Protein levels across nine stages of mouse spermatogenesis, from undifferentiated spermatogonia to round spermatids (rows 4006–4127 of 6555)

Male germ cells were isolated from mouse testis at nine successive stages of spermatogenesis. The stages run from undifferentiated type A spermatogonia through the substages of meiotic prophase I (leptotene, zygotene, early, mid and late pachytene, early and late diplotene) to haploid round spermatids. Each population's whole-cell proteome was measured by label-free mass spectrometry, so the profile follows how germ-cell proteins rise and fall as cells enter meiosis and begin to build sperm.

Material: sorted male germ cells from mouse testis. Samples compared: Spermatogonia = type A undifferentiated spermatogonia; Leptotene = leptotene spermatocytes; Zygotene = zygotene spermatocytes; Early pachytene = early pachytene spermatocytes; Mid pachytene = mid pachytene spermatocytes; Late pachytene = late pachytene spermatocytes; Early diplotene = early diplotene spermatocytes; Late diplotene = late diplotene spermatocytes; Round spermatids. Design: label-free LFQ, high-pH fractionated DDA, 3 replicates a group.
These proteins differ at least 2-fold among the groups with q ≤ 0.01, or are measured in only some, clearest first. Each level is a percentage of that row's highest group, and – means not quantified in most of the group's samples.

symbol,protein_name,Spermatogonia,Leptotene,Zygotene,Early pachytene,Mid pachytene,Late pachytene,Early diplotene,Late diplotene,Round spermatids
Chchd6,MICOS complex subunit Mic25,30,54,100,99,54,59,76,77,79
Liat1,Protein LIAT1,–,–,–,–,21,47,96,83,100
Ephb4,Ephrin type-B receptor 4,62,100,27,11,–,–,–,–,–
Gabpa,GA-binding protein alpha chain,69,86,100,66,49,39,36,47,47
Pam16,Mitochondrial import inner membrane translocase subunit TIM16,26,24,56,96,79,100,48,79,68
Tmem177,Transmembrane protein 177,26,19,73,67,–,41,31,62,100
Pdcd10,Programmed cell death protein 10,100,59,63,48,38,31,38,50,47
Atp2c1,Calcium-transporting ATPase type 2C member 1,52,64,100,57,25,15,15,23,20
Stil,SCL-interrupting locus protein homolog,10,26,13,26,41,64,49,100,13
Coq8b,"Atypical kinase COQ8B, mitochondrial",43,47,44,92,100,53,31,28,29
Ypel5,Protein yippee-like 5,41,15,23,31,72,87,100,77,64
Nxt2,NTF2-related export protein 2,13,42,100,43,–,–,–,–,–
Ltn1,E3 ubiquitin-protein ligase listerin,66,63,100,58,27,23,32,42,53
Dguok,"Deoxyguanosine kinase, mitochondrial",65,83,100,85,25,24,20,12,26
Ddi1,Protein DDI1 homolog 1,17,22,24,26,–,15,21,–,100
Mapk7,Mitogen-activated protein kinase 7,100,54,51,55,49,43,31,22,26
Pld4,5'-3' exonuclease PLD4,100,2,–,–,2,–,–,–,–
Rnf126,E3 ubiquitin-protein ligase RNF126,20,66,–,–,30,55,60,60,100
Prp4k,Serine/threonine-protein kinase PRP4 homolog,43,43,38,48,91,83,92,100,83
Rpusd1,RNA pseudouridylate synthase domain-containing protein 1,100,22,8,–,–,–,–,–,–
Psmc3,26S proteasome regulatory subunit 6A,81,53,48,44,83,91,85,91,100
Thoc7,THO complex subunit 7 homolog,6,–,100,6,7,13,11,11,22
Odr4,Protein odr-4 homolog,24,27,100,72,28,18,25,25,19
Optn,Optineurin,81,43,19,23,57,80,71,99,100
Mcat,"Malonyl-CoA-acyl carrier protein transacylase, mitochondrial",34,30,38,38,58,55,62,100,84
Snx29,Sorting nexin-29,37,19,23,27,78,100,90,51,48
Tpr,Nucleoprotein TPR,94,88,100,97,70,58,55,55,44
Fam3c,Protein FAM3C,100,55,36,16,8,–,–,–,8
Zbtb8os,Protein archease,87,100,53,58,41,41,37,30,38
Dydc1,DPY30 domain-containing protein 1,–,–,–,–,–,–,–,7,100
Ubap2,Ubiquitin-associated protein 2,100,56,43,44,55,46,35,33,44
Rfx5,DNA-binding protein Rfx5,46,30,13,31,96,100,36,89,62
Ago4,Protein argonaute-4,100,29,28,16,31,39,53,57,49
Igf2,Insulin-like growth factor 2,6,100,100,20,16,6,–,10,–
Snx5,Sorting nexin-5,52,100,65,58,65,54,47,33,46
Sec63,Translocation protein SEC63 homolog,43,42,100,83,61,47,45,57,50
Ctsf,Cathepsin F,88,100,45,44,24,17,–,15,–
Col1a1,Collagen alpha-1(I) chain,45,100,35,84,11,8,31,27,29
Acad10,Acyl-CoA dehydrogenase family member 10,100,51,60,61,31,40,38,63,45
Bod1,Biorientation of chromosomes in cell division protein 1,66,30,59,61,50,55,83,99,100
Akr7a2,Aflatoxin B1 aldehyde reductase member 2,41,100,74,58,49,40,50,67,65
Rnf212,Probable E3 SUMO-protein ligase RNF212,–,–,59,100,46,10,–,–,–
Ate1,Arginyl-tRNA--protein transferase 1,45,58,49,35,79,100,95,100,96
Nherf2,Na(+)/H(+) exchange regulatory cofactor NHE-RF2,100,21,24,37,–,13,97,17,–
Mvk,Mevalonate kinase,100,51,40,32,28,34,30,32,35
Max,Protein max,78,76,68,52,100,89,55,27,47
Vps28,Vacuolar protein sorting-associated protein 28 homolog,37,46,35,45,56,63,84,100,89
Sec61g,Protein transport protein Sec61 subunit gamma,72,60,100,63,3,44,43,52,49
Pomp,Proteasome maturation protein,45,35,56,100,18,23,23,15,14
Bub1b,Mitotic checkpoint serine/threonine-protein kinase BUB1 beta,60,49,40,42,62,77,83,100,46
Atp6v0a1,V-type proton ATPase 116 kDa subunit a 1,63,77,90,100,42,43,35,43,38
Stx2,Syntaxin-2,23,–,–,11,32,–,22,57,100
Psmc6,26S proteasome regulatory subunit 10B,86,56,50,44,89,88,85,93,100
Sp3,Transcription factor Sp3,56,100,32,30,19,16,–,–,–
Trappc12,Trafficking protein particle complex subunit 12,42,60,53,58,89,91,100,83,83
Rimklb,Beta-citrylglutamate synthase B,26,78,21,19,98,100,78,45,40
Abhd6,Monoacylglycerol lipase ABHD6,100,31,35,35,24,16,14,–,27
Sec13,Protein SEC13 homolog,80,40,45,51,100,82,53,64,73
Kifbp,KIF-binding protein,40,100,45,54,83,64,48,32,72
Eif2ak4,eIF-2-alpha kinase GCN2,100,54,71,74,71,66,35,21,21
Hint2,Adenosine 5'-monophosphoramidase HINT2,30,74,100,84,51,56,58,27,42
Tbc1d23,TBC1 domain family member 23,30,83,55,56,72,82,100,98,90
Stk16,Serine/threonine-protein kinase 16,21,47,62,100,89,81,83,67,65
Leng1,Leukocyte receptor cluster member 1 homolog,30,18,23,38,71,100,64,62,58
Ankrd52,Serine/threonine-protein phosphatase 6 regulatory ankyrin repeat subunit C,30,100,12,18,23,–,–,–,–
Luzp1,Leucine zipper protein 1,100,41,64,37,21,–,–,–,43
Sik2,Serine/threonine-protein kinase SIK2,28,100,62,48,35,31,27,21,19
Nutf2,Nuclear transport factor 2,100,73,29,26,74,47,64,83,62
Nras,GTPase NRas,36,35,98,100,65,57,63,56,40
Phlpp1,PH domain leucine-rich repeat-containing protein phosphatase 1,16,40,50,11,–,–,–,–,100
Rab6b,Ras-related protein Rab-6B,100,61,23,24,11,–,–,–,15
Rnps1,RNA-binding protein with serine-rich domain 1,49,45,33,50,73,65,100,78,91
Ppp4r4,Serine/threonine-protein phosphatase 4 regulatory subunit 4,19,52,85,46,93,74,81,78,100
Srgap2,SLIT-ROBO Rho GTPase-activating protein 2,37,64,91,76,100,83,80,74,72
Naga,Alpha-N-acetylgalactosaminidase,100,8,23,20,18,13,12,16,29
Scfd1,Sec1 family domain-containing protein 1,49,41,50,56,65,86,82,100,78
Timmdc1,"Complex I assembly factor TIMMDC1, mitochondrial",26,85,96,71,74,63,92,100,75
Rab8a,Ras-related protein Rab-8A,41,34,73,100,97,91,77,81,96
Agrn,Agrin,8,5,35,100,–,–,–,–,–
Abcf1,ATP-binding cassette sub-family F member 1,100,63,59,60,75,60,53,34,56
Myo6,Unconventional myosin-VI,67,100,85,75,36,26,40,50,53
Palld,Palladin,100,–,13,16,27,36,–,42,–
Tubgcp2,Gamma-tubulin complex component 2,51,100,79,62,50,43,40,39,40
Lyrm7,Complex III assembly factor LYRM7,19,23,27,47,56,83,95,100,88
Lsm14b,Protein LSM14 homolog B,48,45,42,43,62,100,85,77,50
Braf,Serine/threonine-protein kinase B-raf,27,95,82,62,77,74,100,72,98
Cdan1,Codanin-1,50,29,62,64,100,85,52,43,19
Erp44,Endoplasmic reticulum resident protein 44,37,58,90,94,72,75,73,77,100
Pank3,Pantothenate kinase 3,18,100,65,40,–,–,–,–,–
Ptpn2,Tyrosine-protein phosphatase non-receptor type 2,40,63,100,82,70,63,44,37,40
Abl1,Tyrosine-protein kinase ABL1,54,33,14,57,66,100,95,54,47
Gipc1,PDZ domain-containing protein GIPC1,57,100,70,44,53,42,27,15,19
Usp15,Ubiquitin carboxyl-terminal hydrolase 15,44,43,49,34,54,66,68,67,100
Alg1,Chitobiosyldiphosphodolichol beta-mannosyltransferase,45,74,100,87,54,39,42,46,29
Tut7,Terminal uridylyltransferase 7,15,23,22,10,12,23,21,44,100
Ap2s1,AP-2 complex subunit sigma,69,100,93,100,49,56,38,36,41
Exoc8,Exocyst complex component 8,45,42,40,45,78,100,97,83,79
Firrm,FIGNL1-interacting regulator of recombination and mitosis,56,47,100,71,53,35,55,23,19
Galk1,Galactokinase,64,100,62,48,40,40,41,46,64
Senp1,Sentrin-specific protease 1,60,60,89,100,51,37,40,59,63
Trmt11,tRNA (guanine(10)-N(2))-methyltransferase TRMT11,84,100,50,48,56,62,49,32,30
Dnajc18,DnaJ homolog subfamily C member 18,23,70,39,49,47,73,63,71,100
Hspd1,"60 kDa heat shock protein, mitochondrial",87,85,100,87,49,44,46,53,52
Psmd13,26S proteasome non-ATPase regulatory subunit 13,90,45,45,48,89,97,100,99,97
Atp6v1f,V-type proton ATPase subunit F,32,84,77,100,86,94,96,80,89
Palm3,Paralemmin-3,54,100,65,56,25,–,–,–,14
Spint1,Kunitz-type protease inhibitor 1,28,8,42,100,12,–,–,–,5
Sdha,"Succinate dehydrogenase [ubiquinone] flavoprotein subunit, mitochondrial",43,57,53,68,70,74,94,100,83
Psme3ip1,PSME3-interacting protein,43,63,20,50,82,68,86,80,100
Ppp1r14b,Protein phosphatase 1 regulatory subunit 14B,91,100,52,42,28,31,40,50,72
Zc3h18,Zinc finger CCCH domain-containing protein 18,49,45,43,51,60,79,100,83,88
Nrbp1,Nuclear receptor-binding protein,100,82,77,68,64,53,38,44,43
Tktl1,Transketolase-like protein 1,44,74,100,82,66,53,43,37,45
Zswim3,Zinc finger SWIM domain-containing protein 3,100,7,5,20,29,24,22,17,15
Inppl1,"Phosphatidylinositol 3,4,5-trisphosphate 5-phosphatase 2",100,94,51,36,33,42,43,45,47
Mta2,Metastasis-associated protein MTA2,100,62,56,54,48,53,46,42,48
Ptdss1,Phosphatidylserine synthase 1,31,50,100,67,19,22,19,21,21
Sfswap,"Splicing factor, suppressor of white-apricot homolog",38,41,55,62,83,100,84,88,85
Skp2,S-phase kinase-associated protein 2,53,16,27,44,83,22,53,71,100
Sun1,SUN domain-containing protein 1,39,58,94,93,76,100,97,97,55
Psmd6,26S proteasome non-ATPase regulatory subunit 6,62,51,46,46,71,88,88,96,100
Park7,Parkinson disease protein 7 homolog,65,52,45,42,69,80,84,100,100